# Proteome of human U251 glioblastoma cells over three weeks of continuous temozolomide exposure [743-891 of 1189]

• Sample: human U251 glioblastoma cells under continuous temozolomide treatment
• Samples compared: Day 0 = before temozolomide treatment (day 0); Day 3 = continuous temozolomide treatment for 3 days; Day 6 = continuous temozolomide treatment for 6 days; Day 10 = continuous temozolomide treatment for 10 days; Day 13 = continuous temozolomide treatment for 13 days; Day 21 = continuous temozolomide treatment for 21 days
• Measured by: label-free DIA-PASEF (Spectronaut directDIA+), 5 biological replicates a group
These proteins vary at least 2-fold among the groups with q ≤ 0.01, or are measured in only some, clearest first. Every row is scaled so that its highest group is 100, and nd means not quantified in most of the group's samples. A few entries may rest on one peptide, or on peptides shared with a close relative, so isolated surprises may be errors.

gene,Day 0,Day 3,Day 6,Day 10,Day 13,Day 21
DBF4,38,62,73,58,38,100
SLC2A3,54,58,94,100,65,47
PNMA2,84,100,97,89,81,47
BORCS5,49,71,100,69,55,42
SUSD2,87,100,69,57,47,51
OVCA2,85,96,34,98,98,100
TBPL1,91,63,41,89,100,94
DCXR,100,75,46,57,97,79
IPO4,95,96,33,59,81,100
CEP170B,49,72,100,83,66,39
KDM1B,98,100,32,85,89,95
TSPYL1,92,64,37,46,82,100
PIMREG,65,100,86,44,42,88
SLC7A6,64,80,98,100,78,40
RPL12,88,85,34,67,66,100
SURF6,100,98,46,57,88,99
ERICH6B,39,53,100,78,67,31
SENP6,68,64,32,34,48,100
RGP1,100,85,37,58,84,85
PLCH1,100,69,55,41,66,57
CKS1B,41,61,100,62,48,68
MTFMT,57,75,100,86,60,46
MON1B,51,77,100,73,57,46
ASB9,100,84,32,52,99,73
POLR3K,66,53,36,34,55,100
PRELID3B,28,nd,nd,nd,53,100
TOGARAM2,100,70,41,64,75,79
MRPL50,64,73,100,67,54,49
RAPGEF1,100,63,40,66,83,68
CDC6,52,53,48,49,48,100
SOX21,100,78,50,44,78,52
LAMTOR3,37,40,100,83,58,39
HECA,79,100,70,67,74,32
NTMT1,98,96,32,66,77,100
TXNDC12,45,58,100,81,51,49
RBIS,50,30,26,31,49,100
TRAM2,100,64,38,43,42,84
PTBP2,68,49,74,100,86,73
PIGX,62,100,25,70,72,64
UQCRH,93,91,31,91,100,81
SCPEP1,62,48,57,73,83,100
OSGEPL1,43,37,100,44,46,33
C6orf47,46,69,100,66,56,43
POMT1,76,97,83,100,66,26
YJU2,71,69,49,54,62,100
SLC12A9,50,70,100,93,81,80
NCAM1,82,96,80,80,100,45
ABLIM1,100,88,70,60,63,42
GAP43,39,58,100,90,69,29
CCDC92,100,62,36,53,67,75
DESI1,34,80,100,67,51,37
HPSE,68,57,59,32,53,100
NDUFB9,87,100,97,83,84,47
DHX40,93,65,43,61,94,100
PLXND1,100,82,48,56,67,62
C1QL1,100,71,55,60,62,32
FAM133B/FAM133A,67,53,44,53,61,100
TRAF2,89,79,48,61,80,100
TEX30,85,52,36,37,68,100
MRPS11,70,98,100,75,64,47
MEX3C,100,49,36,53,59,78
CYSTM1,48,74,100,93,70,54
NRBP2,88,100,48,67,86,47
LDB1,100,68,38,57,73,81
COQ10B,29,28,100,76,56,51
NHEJ1,72,100,46,41,62,100
THOC3,83,69,47,60,80,100
GCSH,55,48,34,57,69,100
SLC49A4,100,70,26,51,65,85
C19orf47,58,100,85,46,57,73
CCND3,92,100,28,71,98,92
HS1BP3,72,100,66,69,72,48
TSC22D2,61,60,43,61,68,100
RABIF,61,57,31,44,51,100
FREM2,100,52,46,74,90,68
TRAPPC4,84,70,46,57,92,100
RABGAP1L,43,78,100,88,90,64
WDR77,70,53,32,47,67,100
IGF2R,82,79,47,89,100,97
PWP2,99,67,44,50,75,100
PPP2R5E,87,75,45,74,96,100
STK38,51,61,100,73,64,50
NHLRC3,40,41,100,77,73,30
DOHH,65,65,34,56,56,100
PLCB1,91,100,91,87,86,44
FPGT,100,66,42,66,72,83
RPL22L1,96,98,100,78,57,47
BBS7,100,89,42,52,99,73
ARVCF,76,100,98,62,81,48
KYAT3,100,76,43,61,95,85
RBPMS2,50,100,84,48,40,41
ACTR5,78,65,45,65,76,100
POP1,92,74,47,76,82,100
CORO1A,67,100,65,52,55,48
DCUN1D2,32,56,100,92,62,31
RAP2A,44,51,100,78,51,42
CEBPB,72,100,52,46,76,73
CSNK1G1,36,60,100,96,50,54
CNOT7,92,73,47,78,82,100
ZFAND6,100,55,50,91,98,95
DAZAP1,98,90,48,61,90,100
IFIT1,45,51,96,100,91,72
MFGE8,48,51,90,100,90,59
CCN2,34,46,52,41,34,100
PDCD6,50,64,100,75,65,60
ASB1,80,69,42,69,82,100
CD81,75,52,40,28,43,100
FASTKD1,38,51,100,48,49,40
CARHSP1,96,85,43,53,100,97
YJU2B,45,42,45,39,44,100
RNF8,44,38,100,61,30,33
VAT1L,55,100,64,59,36,36
MPC2,50,61,100,71,57,44
RFX5,66,92,100,89,91,48
TBX3,37,40,100,87,46,41
MAMDC2,27,nd,51,54,43,100
DUSP12,78,66,48,61,72,100
CNPY3,92,87,48,82,100,94
NDUFV1,90,100,74,71,78,48
RPL37A,100,81,32,77,80,93
NSMCE2,98,76,46,68,64,100
POM121,100,87,59,48,61,88
RCHY1,90,56,39,66,72,100
SERPINF1,89,62,48,61,100,59
RAD51AP1,58,42,58,60,51,100
IFRD1,46,49,48,61,45,100
FSTL1,100,78,34,44,67,65
FOXC1,98,100,78,42,74,78
SPARC,90,66,47,78,100,65
HLA-H,42,70,57,79,100,84
CHPF,35,85,97,100,90,57
ZNHIT1,57,74,92,100,63,42
CHRAC1,100,41,36,28,46,74
SEMA6B,49,67,100,50,48,37
ATP5IF1,36,59,100,65,54,41
RXRA/RXRG,92,73,nd,38,78,100
GRAMD1B,79,69,94,100,76,46
RBM48,41,72,100,79,72,79
DHRS13,100,78,41,54,94,76
C1QBP,50,56,100,85,65,64
TSEN15,54,73,100,57,58,39
RAB21,67,55,46,61,70,100
TRIM44,48,56,44,40,64,100
EIF1AD,43,59,100,64,44,45
MBTPS1,100,78,47,77,70,96
CDC42EP3,73,50,34,57,58,100
CTH,81,54,36,61,88,100
PIGU,74,52,33,32,68,100
EPHA4,83,79,83,97,100,47